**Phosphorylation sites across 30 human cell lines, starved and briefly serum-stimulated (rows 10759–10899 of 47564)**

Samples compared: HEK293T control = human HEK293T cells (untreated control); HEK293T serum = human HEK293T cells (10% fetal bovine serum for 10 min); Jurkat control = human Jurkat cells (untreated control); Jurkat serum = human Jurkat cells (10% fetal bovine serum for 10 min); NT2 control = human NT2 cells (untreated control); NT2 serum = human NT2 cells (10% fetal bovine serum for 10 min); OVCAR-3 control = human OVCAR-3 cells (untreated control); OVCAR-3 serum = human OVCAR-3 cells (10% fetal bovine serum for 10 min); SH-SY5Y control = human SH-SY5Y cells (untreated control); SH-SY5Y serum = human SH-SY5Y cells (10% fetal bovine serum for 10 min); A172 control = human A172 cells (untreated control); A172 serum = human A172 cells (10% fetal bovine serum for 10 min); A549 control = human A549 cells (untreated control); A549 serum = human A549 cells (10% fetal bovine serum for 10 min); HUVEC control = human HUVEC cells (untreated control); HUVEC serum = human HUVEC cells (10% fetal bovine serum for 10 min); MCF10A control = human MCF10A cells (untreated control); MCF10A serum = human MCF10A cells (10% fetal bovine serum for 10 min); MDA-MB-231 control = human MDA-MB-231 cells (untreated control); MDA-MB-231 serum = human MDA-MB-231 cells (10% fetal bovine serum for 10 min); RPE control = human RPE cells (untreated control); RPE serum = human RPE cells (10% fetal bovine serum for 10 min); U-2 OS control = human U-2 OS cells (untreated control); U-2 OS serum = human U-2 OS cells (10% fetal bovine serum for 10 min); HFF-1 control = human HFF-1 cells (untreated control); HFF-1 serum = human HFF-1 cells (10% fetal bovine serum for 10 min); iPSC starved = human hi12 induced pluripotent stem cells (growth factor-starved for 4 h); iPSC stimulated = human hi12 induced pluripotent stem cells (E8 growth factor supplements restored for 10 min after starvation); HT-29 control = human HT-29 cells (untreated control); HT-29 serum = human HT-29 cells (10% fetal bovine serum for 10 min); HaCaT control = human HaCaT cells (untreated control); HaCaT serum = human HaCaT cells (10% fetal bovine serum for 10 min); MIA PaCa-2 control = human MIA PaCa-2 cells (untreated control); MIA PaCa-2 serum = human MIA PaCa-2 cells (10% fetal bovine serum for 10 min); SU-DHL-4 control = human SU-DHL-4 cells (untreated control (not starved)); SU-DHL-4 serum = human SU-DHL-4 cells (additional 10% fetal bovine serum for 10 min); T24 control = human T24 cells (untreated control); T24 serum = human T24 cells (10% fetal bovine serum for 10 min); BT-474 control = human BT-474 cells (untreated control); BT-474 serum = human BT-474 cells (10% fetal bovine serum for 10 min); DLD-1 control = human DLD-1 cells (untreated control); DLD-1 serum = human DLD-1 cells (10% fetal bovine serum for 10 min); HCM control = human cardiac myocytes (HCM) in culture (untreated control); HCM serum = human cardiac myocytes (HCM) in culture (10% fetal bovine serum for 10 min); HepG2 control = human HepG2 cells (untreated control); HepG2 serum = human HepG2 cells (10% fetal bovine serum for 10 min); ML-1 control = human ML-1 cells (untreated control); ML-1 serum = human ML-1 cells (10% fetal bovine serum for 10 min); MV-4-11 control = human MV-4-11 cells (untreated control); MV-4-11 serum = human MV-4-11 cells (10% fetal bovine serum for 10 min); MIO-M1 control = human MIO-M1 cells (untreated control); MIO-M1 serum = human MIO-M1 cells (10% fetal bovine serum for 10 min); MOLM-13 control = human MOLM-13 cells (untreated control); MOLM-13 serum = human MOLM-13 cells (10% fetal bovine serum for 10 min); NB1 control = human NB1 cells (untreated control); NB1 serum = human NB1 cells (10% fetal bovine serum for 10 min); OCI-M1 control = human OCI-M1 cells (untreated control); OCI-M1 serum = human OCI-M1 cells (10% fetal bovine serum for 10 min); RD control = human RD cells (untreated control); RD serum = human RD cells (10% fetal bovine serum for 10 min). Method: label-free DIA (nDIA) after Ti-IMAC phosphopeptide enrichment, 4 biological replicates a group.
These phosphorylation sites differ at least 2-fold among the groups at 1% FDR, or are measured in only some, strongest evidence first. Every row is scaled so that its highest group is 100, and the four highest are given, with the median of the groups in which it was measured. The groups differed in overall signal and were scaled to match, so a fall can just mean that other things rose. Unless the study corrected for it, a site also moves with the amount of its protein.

| gene | site | accession | protein | levels |
| --- | --- | --- | --- | --- |
| CHRM3 | S457 | P20309 | Muscarinic acetylcholine receptor M3 | OVCAR-3 control (100), MIO-M1 serum (86), OVCAR-3 serum (57), ML-1 serum (41), median of 22 (5) |
| SLF2 | S555 | Q8IX21 | SMC5-SMC6 complex localization factor protein 2 | RD control (100), RD serum (90), HepG2 control (56), Jurkat control (48), median of 50 (10) |
| CDC42SE2 | S55 | Q9NRR3 | CDC42 small effector protein 2 | MCF10A serum (100), MCF10A control (53), HaCaT serum (44), A172 serum (34), median of 48 (15) |
| NUP153 | T588 | P49790 | Nuclear pore complex protein Nup153 | OCI-M1 serum (100), OCI-M1 control (95), Jurkat control (70), Jurkat serum (66), median of 58 (18) |
| GOLM1 | T255 | Q8NBJ4 | Golgi membrane protein 1 | HCM serum (100), HCM control (88), HFF-1 control (65), NT2 serum (61), median of 26 (24) |
| PTPN6 | S10 | P29350 | Tyrosine-protein phosphatase non-receptor type 6 | MV-4-11 control (100), MV-4-11 serum (99), MOLM-13 serum (96), MOLM-13 control (89), median of 14 (42) |
| BCOR | S1127 | Q6W2J9 | BCL-6 corepressor | HEK293T serum (100), HEK293T control (88), MV-4-11 serum (72), SH-SY5Y control (72), median of 60 (25) |
| ZBTB21 | S422 | Q9ULJ3 | Zinc finger and BTB domain-containing protein 21 | MIA PaCa-2 control (100), SH-SY5Y control (87), MIA PaCa-2 serum (86), NT2 control (85), median of 60 (26) |
| FOXC2 | S219 | Q99958 | Forkhead box protein C2 | RPE serum (100), RPE control (100), HCM control (98), HCM serum (91), median of 24 (8) |
| PDLIM2 | S137 | Q96JY6 | PDZ and LIM domain protein 2 | U-2 OS serum (100), HCM serum (66), U-2 OS control (41), MV-4-11 serum (34), median of 38 (6) |
| ALS2 | S483 | Q96Q42 | Alsin | HFF-1 control (100), RPE control (89), ML-1 control (85), HUVEC control (82), median of 60 (38) |
| ALS2 | S492 | Q96Q42 | Alsin | HFF-1 control (100), RPE control (89), ML-1 control (85), HUVEC control (82), median of 60 (38) |
| LMO7 | S910 | Q8WWI1 | LIM domain only protein 7 | HFF-1 serum (100), HCM serum (51), MIO-M1 serum (43), HCM control (28), median of 20 (6) |
| RALGAPA2 | S1367 | Q2PPJ7 | Ral GTPase-activating protein subunit alpha-2 | MCF10A control (100), MCF10A serum (88), MOLM-13 control (56), MOLM-13 serum (40), median of 32 (7) |
| FOXC2 | S288 | Q99958 | Forkhead box protein C2 | RPE serum (100), RPE control (89), HCM serum (84), HUVEC control (77), median of 18 (6) |
| HNRNPA2B1 | S212 | P22626 | Heterogeneous nuclear ribonucleoproteins A2/B1 | MV-4-11 control (100), MV-4-11 serum (92), HaCaT serum (64), Jurkat control (49), median of 60 (5) |
| RXRA | S260 | P19793 | Retinoic acid receptor RXR-alpha | HaCaT serum (100), HaCaT control (93), MV-4-11 serum (50), MV-4-11 control (49), median of 52 (7) |
| PLK4 | S665 | O00444 | Serine/threonine-protein kinase PLK4 | SU-DHL-4 control (100), NB1 serum (85), MCF10A serum (62), NB1 control (60), median of 44 (22) |
| CBX4 | S182 | O00257 | E3 SUMO-protein ligase CBX4 | HepG2 serum (100), HepG2 control (97), NB1 serum (73), ML-1 serum (66), median of 34 (35) |
| PYM1 | T72 | Q9BRP8 | Partner of Y14 and mago | iPSC stimulated (100), iPSC starved (100), NT2 control (75), BT-474 serum (63), median of 56 (14) |
| UNG | S14 | P13051 | Uracil-DNA glycosylase | iPSC starved (100), iPSC stimulated (92), HEK293T control (91), HEK293T serum (86), median of 54 (15) |
| ANLN | S927 | Q9NQW6 | Anillin | HaCaT serum (100), MIO-M1 serum (88), T24 control (88), HaCaT control (86), median of 60 (30) |
| FKBP15 | S346 | Q5T1M5 | FK506-binding protein 15 | HFF-1 serum (100), HCM serum (64), MIO-M1 serum (52), MCF10A serum (48), median of 60 (17) |
| LUZP1 | S659 | Q86V48 | Leucine zipper protein 1 | HUVEC serum (100), HUVEC control (97), iPSC stimulated (56), RPE serum (47), median of 60 (14) |
| SSRP1 | T111 | Q08945 | FACT complex subunit SSRP1 | MOLM-13 serum (100), MOLM-13 control (86), DLD-1 serum (56), OCI-M1 serum (46), median of 48 (6) |
| CENPC | S600 | Q03188 | Centromere protein C | Jurkat serum (100), Jurkat control (88), MV-4-11 serum (75), MV-4-11 control (60), median of 30 (3) |
| KATNIP | S233 | O60303 | Katanin-interacting protein | HaCaT control (100), HFF-1 control (69), HaCaT serum (63), BT-474 control (58), median of 54 (13) |
| DOCK10 | S1257 | Q96BY6 | Dedicator of cytokinesis protein 10 | HCM serum (100), HCM control (87), RD serum (72), RD control (67), median of 40 (9) |
| CHMP1A | S101 | Q9HD42 | Charged multivesicular body protein 1a | HT-29 control (100), HUVEC control (97), BT-474 control (95), HT-29 serum (87), median of 54 (27) |
| UACA | S410 | Q9BZF9 | Uveal autoantigen with coiled-coil domains and ankyrin repeats | RPE serum (100), T24 serum (42), HCM serum (39), HFF-1 serum (36), median of 22 (8) |
| GHDC | S87 | Q8N2G8 | GH3 domain-containing protein | ML-1 serum (100), ML-1 control (92), HepG2 control (73), HepG2 serum (71), median of 46 (18) |
| BRD8 | S579 | Q9H0E9 | Bromodomain-containing protein 8 | OCI-M1 serum (100), OCI-M1 control (97), MOLM-13 serum (77), A172 serum (73), median of 56 (21) |
| CD44 | S686 | P16070 | CD44 antigen | HCM serum (100), HFF-1 serum (95), RPE serum (90), MIO-M1 serum (74), median of 40 (36) |
| CSTF2 | Y115 | P33240 | Cleavage stimulation factor subunit 2 | HepG2 control (100), MV-4-11 serum (84), DLD-1 serum (82), DLD-1 control (75), median of 50 (35) |
| SLC20A2 | S321 | Q08357 | Sodium-dependent phosphate transporter 2 | HepG2 serum (100), OVCAR-3 control (76), HepG2 control (72), ML-1 control (45), median of 52 (7) |
| ZFYVE26 | S297 | Q68DK2 | Zinc finger FYVE domain-containing protein 26 | SU-DHL-4 control (100), HCM serum (98), HCM control (91), SU-DHL-4 serum (86), median of 58 (28) |
| HECTD1 | S1567 | Q9ULT8 | E3 ubiquitin-protein ligase HECTD1 | SH-SY5Y control (100), HepG2 control (96), HepG2 serum (88), SH-SY5Y serum (86), median of 60 (36) |
| SENP6 | S221 | Q9GZR1 | Sentrin-specific protease 6 | MOLM-13 control (100), MOLM-13 serum (80), OCI-M1 serum (20), OCI-M1 control (20), median of 60 (5) |
| RSBN1L | S536 | Q6PCB5 | Lysine-specific demethylase RSBN1L | OCI-M1 control (100), OCI-M1 serum (96), SU-DHL-4 control (64), SU-DHL-4 serum (59), median of 58 (22) |
| PLEKHM1 | S482 | Q9Y4G2 | Pleckstrin homology domain-containing family M member 1 | HaCaT serum (100), T24 serum (88), HCM serum (83), HCM control (70), median of 50 (15) |
| STOM | S244 | P27105 | Stomatin | HepG2 control (100), HepG2 serum (89), OCI-M1 control (72), OCI-M1 serum (69), median of 28 (11) |
| ANLN | S97 | Q9NQW6 | Anillin | MIO-M1 control (100), MIO-M1 serum (77), BT-474 control (57), BT-474 serum (55), median of 42 (22) |
| AHNAK | T551 | Q09666 | Neuroblast differentiation-associated protein AHNAK | MIO-M1 serum (100), MIO-M1 control (91), A172 control (71), HCM control (65), median of 40 (7) |
| UTP14A | S569 | Q9BVJ6 | U3 small nucleolar RNA-associated protein 14 homolog A | OCI-M1 control (100), iPSC starved (100), Jurkat control (98), Jurkat serum (97), median of 60 (31) |
| KDM3B | S766 | Q7LBC6 | Lysine-specific demethylase 3B | HFF-1 serum (100), MIO-M1 serum (62), RD control (39), ML-1 serum (33), median of 30 (8) |
| RGS3 | S752 | P49796 | Regulator of G-protein signaling 3 | SU-DHL-4 control (100), SU-DHL-4 serum (93), HaCaT control (93), HaCaT serum (76), median of 36 (12) |
| TJP2 | S499 | Q9UDY2 | Tight junction protein 2 | HUVEC control (100), HUVEC serum (95), HaCaT control (83), HaCaT serum (72), median of 42 (23) |
| KMT2D | S1950 | O14686 | Histone-lysine N-methyltransferase 2D | MV-4-11 serum (100), MV-4-11 control (83), MOLM-13 control (62), MOLM-13 serum (52), median of 58 (18) |
| CLDN11 | S198 | O75508 | Claudin-11 | MIA PaCa-2 serum (100), MIA PaCa-2 control (96), HCM control (93), HCM serum (67), median of 22 (8) |
| SNTB2 | S222 | Q13425 | Beta-2-syntrophin | HFF-1 serum (100), HCM serum (51), RPE serum (42), HUVEC serum (38), median of 52 (5) |
| WRAP53 | S85 | Q9BUR4 | Telomerase Cajal body protein 1 | MDA-MB-231 serum (100), A172 serum (92), A172 control (88), MDA-MB-231 control (80), median of 54 (18) |
| DCLRE1A | S590 | Q6PJP8 | DNA cross-link repair 1A protein | HEK293T control (100), HEK293T serum (97), OCI-M1 control (81), SH-SY5Y control (70), median of 58 (25) |
| SMG1 | S2267 | Q96Q15 | Serine/threonine-protein kinase SMG1 | HepG2 serum (100), HepG2 control (94), A549 control (34), DLD-1 serum (31), median of 56 (10) |
| AKAP12 | S887 | Q02952 | A-kinase anchor protein 12 | HCM control (100), HCM serum (92), HFF-1 control (45), HUVEC control (42), median of 32 (12) |
| NAB1 | S180 | Q13506 | NGFI-A-binding protein 1 | OVCAR-3 serum (100), U-2 OS serum (49), OVCAR-3 control (32), U-2 OS control (19), median of 24 (6) |
| PALB2 | S387 | Q86YC2 | Partner and localizer of BRCA2 | NT2 control (100), NT2 serum (90), iPSC stimulated (73), iPSC starved (70), median of 56 (22) |
| ARHGAP11A | S847 | Q6P4F7 | Rho GTPase-activating protein 11A | MIO-M1 serum (100), DLD-1 serum (80), MOLM-13 control (51), MOLM-13 serum (41), median of 50 (7) |
| PIP4P2 | T22 | Q8N4L2 | Type 2 phosphatidylinositol 4,5-bisphosphate 4-phosphatase | HCM serum (100), HCM control (48), HFF-1 serum (33), ML-1 serum (30), median of 48 (8) |
| DIAPH3 | S1091 | Q9NSV4 | Protein diaphanous homolog 3 | MDA-MB-231 serum (100), RPE serum (92), MDA-MB-231 control (84), RPE control (78), median of 52 (15) |
| KLF10 | S206 | Q13118 | Krueppel-like factor 10 | HaCaT control (100), HepG2 serum (60), HUVEC control (57), HaCaT serum (56), median of 52 (16) |
| PROSER2 | S18 | Q86WR7 | Proline and serine-rich protein 2 | HaCaT control (100), HT-29 control (63), HT-29 serum (60), OVCAR-3 control (58), median of 26 (5) |
| CCDC88A | S1807 | Q3V6T2 | Girdin | HCM control (100), HCM serum (61), HFF-1 control (20), MIO-M1 serum (13), median of 34 (6) |
| CEP135 | S356 | Q66GS9 | Centrosomal protein of 135 kDa | SU-DHL-4 serum (100), MCF10A control (57), MOLM-13 serum (54), MDA-MB-231 serum (53), median of 40 (11) |
| DYNC1LI2 | S443 | O43237 | Cytoplasmic dynein 1 light intermediate chain 2 | OVCAR-3 control (100), OVCAR-3 serum (88), T24 serum (67), T24 control (61), median of 38 (4) |
| PAFAH1B1 | S57 | P43034 | Platelet-activating factor acetylhydrolase IB subunit beta | HFF-1 control (100), HFF-1 serum (89), NB1 control (56), NB1 serum (55), median of 40 (6) |
| DPYSL3 | S568 | Q14195 | Dihydropyrimidinase-related protein 3 | T24 serum (100), A172 serum (36), T24 control (20), U-2 OS serum (16), median of 20 (3) |
| ARID1B | S1625 | Q8NFD5 | AT-rich interactive domain-containing protein 1B | NB1 control (100), SH-SY5Y control (97), NB1 serum (96), SH-SY5Y serum (94), median of 58 (19) |
| KIAA1217 | S1650 | Q5T5P2 | Sickle tail protein homolog | MCF10A control (100), MCF10A serum (96), BT-474 serum (83), OVCAR-3 serum (78), median of 40 (17) |
| MARCKS | S63 | P29966 | Myristoylated alanine-rich C-kinase substrate | HUVEC serum (100), HFF-1 serum (77), HUVEC control (76), HFF-1 control (67), median of 48 (17) |
| PDZD2 | S1270 | O15018 | PDZ domain-containing protein 2 | MCF10A control (100), NB1 serum (66), BT-474 control (65), NB1 control (64), median of 30 (18) |
| EHD3 | T7 | Q9NZN3 | EH domain-containing protein 3 | HCM serum (100), HCM control (81), HFF-1 control (47), ML-1 control (31), median of 18 (6) |
| TNS3 | S866 | Q68CZ2 | Tensin-3 | HaCaT serum (100), A549 serum (99), T24 serum (65), RPE serum (55), median of 48 (9) |
| RASAL2 | S665 | Q9UJF2 | Ras GTPase-activating protein nGAP | OVCAR-3 control (100), NT2 control (86), HCM control (76), iPSC stimulated (74), median of 48 (13) |
| PUM1 | S98 | Q14671 | Pumilio homolog 1 | HCM serum (100), HCM control (70), RD serum (66), RD control (52), median of 54 (15) |
| SLC7A5 | S35 | Q01650 | Large neutral amino acids transporter small subunit 1 | MCF10A control (100), MCF10A serum (95), A549 control (73), A549 serum (68), median of 60 (13) |
| PLEKHA4 | S563 | Q9H4M7 | Pleckstrin homology domain-containing family A member 4 | HFF-1 control (100), OVCAR-3 control (70), RD control (44), RD serum (44), median of 34 (8) |
| ZNF462 | S1611 | Q96JM2 | Zinc finger protein 462 | iPSC stimulated (100), iPSC starved (87), NT2 serum (77), NT2 control (51), median of 26 (14) |
| IFFO1 | S132 | Q0D2I5 | Non-homologous end joining factor IFFO1 | MIO-M1 control (100), MIO-M1 serum (85), RD serum (46), RD control (45), median of 34 (22) |
| PRAG1 | S740 | Q86YV5 | Inactive tyrosine-protein kinase PRAG1 | HT-29 control (100), HT-29 serum (96), NT2 control (91), NT2 serum (71), median of 58 (21) |
| CCT5 | S26 | P48643 | T-complex protein 1 subunit epsilon | SU-DHL-4 control (100), SU-DHL-4 serum (80), OVCAR-3 serum (30), OVCAR-3 control (22), median of 36 (4) |
| SAFB | S234 | Q15424 | Scaffold attachment factor B1 | RD serum (100), U-2 OS serum (80), RD control (80), U-2 OS control (70), median of 58 (27) |
| DDX27 | S48 | Q96GQ7 | Probable ATP-dependent RNA helicase DDX27 | BT-474 serum (100), BT-474 control (96), HaCaT serum (45), HaCaT control (37), median of 48 (13) |
| MISP3 | S91 | Q96FF7 | Uncharacterized protein MISP3 | HepG2 control (100), A549 serum (94), HepG2 serum (65), A549 control (64), median of 24 (30) |
| CASKIN1 | S987 | Q8WXD9 | Caskin-1 | NB1 serum (100), NB1 control (74), HepG2 control (8), HepG2 serum (5), median of 18 (2) |
| RIF1 | S1157 | Q5UIP0 | Telomere-associated protein RIF1 | Jurkat control (100), SU-DHL-4 control (37), HEK293T control (37), HaCaT serum (33), median of 28 (8) |
| AURKB | T16 | Q96GD4 | Aurora kinase B | BT-474 serum (100), BT-474 control (91), T24 control (83), HEK293T serum (77), median of 42 (29) |
| GTF2IRD2 | S521 | Q86UP8 | General transcription factor II-I repeat domain-containing protein 2A | SH-SY5Y serum (100), BT-474 control (86), BT-474 serum (84), RPE control (69), median of 38 (14) |
| BAHD1 | S8 | Q8TBE0 | Bromo adjacent homology domain-containing 1 protein | BT-474 serum (100), MOLM-13 serum (80), ML-1 serum (79), MOLM-13 control (71), median of 60 (28) |
| DKC1 | S21 | O60832 | H/ACA ribonucleoprotein complex subunit DKC1 | iPSC stimulated (100), Jurkat serum (96), MOLM-13 serum (73), U-2 OS serum (70), median of 58 (20) |
| TCF7L1 | S325 | Q9HCS4 | Transcription factor 7-like 1 | iPSC stimulated (100), iPSC starved (99), NT2 control (43), NT2 serum (37), median of 22 (4) |
| ZNF768 | S139 | Q9H5H4 | Zinc finger protein 768 | MIA PaCa-2 control (100), MIA PaCa-2 serum (94), HEK293T control (59), HaCaT control (54), median of 56 (10) |
| CUX1 | S914 | P39880 | Homeobox protein cut-like 1 | SU-DHL-4 control (100), SU-DHL-4 serum (89), NB1 serum (86), SH-SY5Y control (71), median of 56 (23) |
| SOX7 | S166 | Q9BT81 | Transcription factor SOX-7 | HaCaT control (100), HaCaT serum (96), MCF10A serum (38), HUVEC control (38), median of 14 (14) |
| SRCAP | S3001 | Q6ZRS2 | Helicase SRCAP | SU-DHL-4 serum (100), OCI-M1 serum (86), OCI-M1 control (80), SU-DHL-4 control (78), median of 38 (20) |
| USP54 | S632 | Q70EL1 | Ubiquitin carboxyl-terminal hydrolase 54 | OVCAR-3 control (100), OVCAR-3 serum (68), HaCaT control (40), HT-29 control (35), median of 42 (12) |
| PPP1R11 | T109 | O60927 | E3 ubiquitin-protein ligase PPP1R11 | Jurkat control (100), Jurkat serum (98), T24 control (68), HT-29 control (63), median of 60 (12) |
| MKRN2 | S139 | Q9H000 | E3 ubiquitin-protein ligase makorin-2 | HCM serum (100), HUVEC control (65), NB1 serum (62), HCM control (61), median of 60 (17) |
| PI4KA | S260 | P42356 | Phosphatidylinositol 4-kinase alpha | HFF-1 control (100), BT-474 control (97), ML-1 control (88), BT-474 serum (88), median of 22 (27) |
| PDE4D | S375 | Q08499 | 3',5'-cyclic-AMP phosphodiesterase 4D | ML-1 serum (100), ML-1 control (75), A549 serum (31), HT-29 control (31), median of 26 (12) |
| BRCA1 | S114 | P38398 | Breast cancer type 1 susceptibility protein | SU-DHL-4 control (100), SU-DHL-4 serum (91), MOLM-13 control (68), MOLM-13 serum (62), median of 54 (17) |
| MSI1 | S191 | O43347 | RNA-binding protein Musashi homolog 1 | NT2 control (100), SH-SY5Y control (91), HEK293T control (64), NT2 serum (63), median of 22 (16) |
| HECTD1 | S1345 | Q9ULT8 | E3 ubiquitin-protein ligase HECTD1 | HCM serum (100), HFF-1 serum (92), RPE serum (91), T24 serum (40), median of 52 (6) |
| ARFGEF2 | S1782 | Q9Y6D5 | Brefeldin A-inhibited guanine nucleotide-exchange protein 2 | MDA-MB-231 serum (100), T24 serum (77), MOLM-13 control (74), U-2 OS serum (69), median of 54 (19) |
| RAD18 | S322 | Q9NS91 | E3 ubiquitin-protein ligase RAD18 | A172 serum (100), A172 control (98), DLD-1 serum (43), DLD-1 control (35), median of 46 (10) |
| SLC7A1 | T620 | P30825 | High affinity cationic amino acid transporter 1 | HaCaT control (100), HT-29 serum (96), HT-29 control (81), HaCaT serum (54), median of 18 (6) |
| ADD2 | S600 | P35612 | Beta-adducin | NT2 control (100), SH-SY5Y control (97), SH-SY5Y serum (68), NT2 serum (62), median of 32 (11) |
| MYO1C | S1041 | O00159 | Unconventional myosin-Ic | HFF-1 control (100), HFF-1 serum (96), HUVEC control (12), HCM control (8), median of 20 (3) |
| JPT1 | S80 | Q9UK76 | Jupiter microtubule associated homolog 1 | OVCAR-3 control (100), OVCAR-3 serum (91), HCM serum (54), HaCaT serum (51), median of 60 (17) |
| INTS1 | S307 | Q8N201 | Integrator complex subunit 1 | NB1 serum (100), HUVEC serum (37), MOLM-13 serum (29), SU-DHL-4 serum (24), median of 58 (8) |
| CLASP1 | S646 | Q7Z460 | CLIP-associating protein 1 | U-2 OS serum (100), ML-1 serum (93), MCF10A control (82), HCM serum (69), median of 60 (41) |
| TGFB1I1 | S403 | O43294 | Transforming growth factor beta-1-induced transcript 1 protein | HUVEC control (100), MIO-M1 serum (93), MIO-M1 control (63), RPE control (56), median of 24 (11) |
| SHC1 | S453 | P29353 | SHC-transforming protein 1 | MCF10A serum (100), MCF10A control (19), HUVEC serum (19), HUVEC control (10), median of 20 (1) |
| FHL2 | S238 | Q14192 | Four and a half LIM domains protein 2 | HCM serum (100), HFF-1 serum (47), RPE serum (45), RPE control (31), median of 30 (5) |
| NCOR2 | S152 | Q9Y618 | Nuclear receptor corepressor 2 | U-2 OS serum (100), U-2 OS control (82), RPE serum (57), A172 serum (52), median of 58 (26) |
| CLTC | S1167 | Q00610 | Clathrin heavy chain 1 | HUVEC control (100), HFF-1 control (100), HUVEC serum (98), MCF10A control (81), median of 48 (14) |
| PLEKHM1 | S382 | Q9Y4G2 | Pleckstrin homology domain-containing family M member 1 | SU-DHL-4 serum (100), SU-DHL-4 control (77), A172 control (50), MIO-M1 control (46), median of 26 (15) |
| GFM1 | S91 | Q96RP9 | Elongation factor G, mitochondrial | BT-474 serum (100), HepG2 serum (92), BT-474 control (80), HepG2 control (79), median of 38 (11) |
| NUP155 | Y1165 | O75694 | Nuclear pore complex protein Nup155 | U-2 OS serum (100), U-2 OS control (86), NT2 serum (81), iPSC stimulated (78), median of 56 (27) |
| KAZN | T333 | Q674X7 | Kazrin | OVCAR-3 control (100), OVCAR-3 serum (75), ML-1 control (54), ML-1 serum (37), median of 38 (9) |
| AQR | S416 | O60306 | RNA helicase aquarius | MOLM-13 serum (100), MOLM-13 control (93), MCF10A control (81), T24 control (74), median of 32 (18) |
| NHS | S415 | Q6T4R5 | Actin remodeling regulator NHS | A549 control (100), A549 serum (98), DLD-1 control (72), DLD-1 serum (71), median of 40 (15) |
| SETD2 | S1888 | Q9BYW2 | Histone-lysine N-methyltransferase SETD2 | MV-4-11 serum (100), MOLM-13 serum (58), MOLM-13 control (57), MDA-MB-231 serum (49), median of 28 (23) |
| ASXL2 | S440 | Q76L83 | Putative Polycomb group protein ASXL2 | HT-29 serum (100), HT-29 control (88), HaCaT control (86), HaCaT serum (83), median of 60 (25) |
| PLEKHA2 | S314 | Q9HB19 | Pleckstrin homology domain-containing family A member 2 | MCF10A serum (100), MIO-M1 serum (92), RPE serum (78), SU-DHL-4 control (65), median of 46 (21) |
| TUBB | T55 | P07437 | Tubulin beta chain | HFF-1 control (100), HFF-1 serum (85), MIO-M1 control (67), MIO-M1 serum (67), median of 56 (19) |
| TADA3 | S280 | O75528 | Transcriptional adapter 3 | U-2 OS serum (100), A172 serum (78), U-2 OS control (77), MOLM-13 control (67), median of 58 (27) |
| EPHA3 | S906 | P29320 | Ephrin type-A receptor 3 | Jurkat serum (100), Jurkat control (91), MIO-M1 control (57), MIO-M1 serum (13), median of 12 (10) |
| SIPA1L1 | S1270 | O43166 | Signal-induced proliferation-associated 1-like protein 1 | OVCAR-3 control (100), OVCAR-3 serum (90), U-2 OS control (49), T24 control (46), median of 60 (17) |
| PTPN6 | Y536 | P29350 | Tyrosine-protein phosphatase non-receptor type 6 | MV-4-11 control (100), MV-4-11 serum (47), OCI-M1 serum (35), SU-DHL-4 serum (28), median of 20 (4) |
| LRCH3 | S611 | Q96II8 | DISP complex protein LRCH3 | HFF-1 serum (100), HUVEC serum (65), HCM control (50), HCM serum (49), median of 44 (12) |
| BOLA1 | S123 | Q9Y3E2 | BolA-like protein 1 | Jurkat control (100), Jurkat serum (95), HEK293T control (45), HEK293T serum (25), median of 22 (2) |
| AFF3 | S248 | P51826 | AF4/FMR2 family member 3 | MV-4-11 serum (100), MV-4-11 control (85), SU-DHL-4 serum (79), SU-DHL-4 control (75), median of 26 (16) |
| ZFPM1 | S901 | Q8IX07 | Zinc finger protein ZFPM1 | OCI-M1 control (100), OCI-M1 serum (93), HepG2 serum (38), HepG2 control (37), median of 58 (7) |
| TDRP | S41 | Q86YL5 | Testis development-related protein | iPSC stimulated (100), NT2 control (93), NT2 serum (79), iPSC starved (76), median of 20 (13) |
| PDXDC1 | T414 | Q6P996 | Pyridoxal-dependent decarboxylase domain-containing protein 1 | BT-474 serum (100), HepG2 serum (65), BT-474 control (59), ML-1 serum (55), median of 50 (15) |
| DNAAF5 | T334 | Q86Y56 | Dynein axonemal assembly factor 5 | MIA PaCa-2 control (100), HT-29 control (90), HT-29 serum (71), MIA PaCa-2 serum (64), median of 58 (14) |
| ZBTB9 | T376 | Q96C00 | Zinc finger and BTB domain-containing protein 9 | iPSC starved (100), iPSC stimulated (82), OCI-M1 serum (76), OCI-M1 control (64), median of 46 (19) |
| TTBK2 | S448 | Q6IQ55 | Tau-tubulin kinase 2 | NB1 serum (100), NB1 control (71), HFF-1 serum (63), SH-SY5Y serum (50), median of 54 (23) |
| MTA2 | S54 | O94776 | Metastasis-associated protein MTA2 | MV-4-11 serum (100), MV-4-11 control (95), HaCaT control (86), DLD-1 serum (85), median of 48 (48) |
| PLCD3 | S105 | Q8N3E9 | 1-phosphatidylinositol 4,5-bisphosphate phosphodiesterase delta-3 | HFF-1 control (100), HFF-1 serum (89), HaCaT control (86), HaCaT serum (85), median of 50 (31) |
| BRD7 | S289 | Q9NPI1 | Bromodomain-containing protein 7 | MOLM-13 control (100), Jurkat serum (83), MOLM-13 serum (80), Jurkat control (68), median of 56 (21) |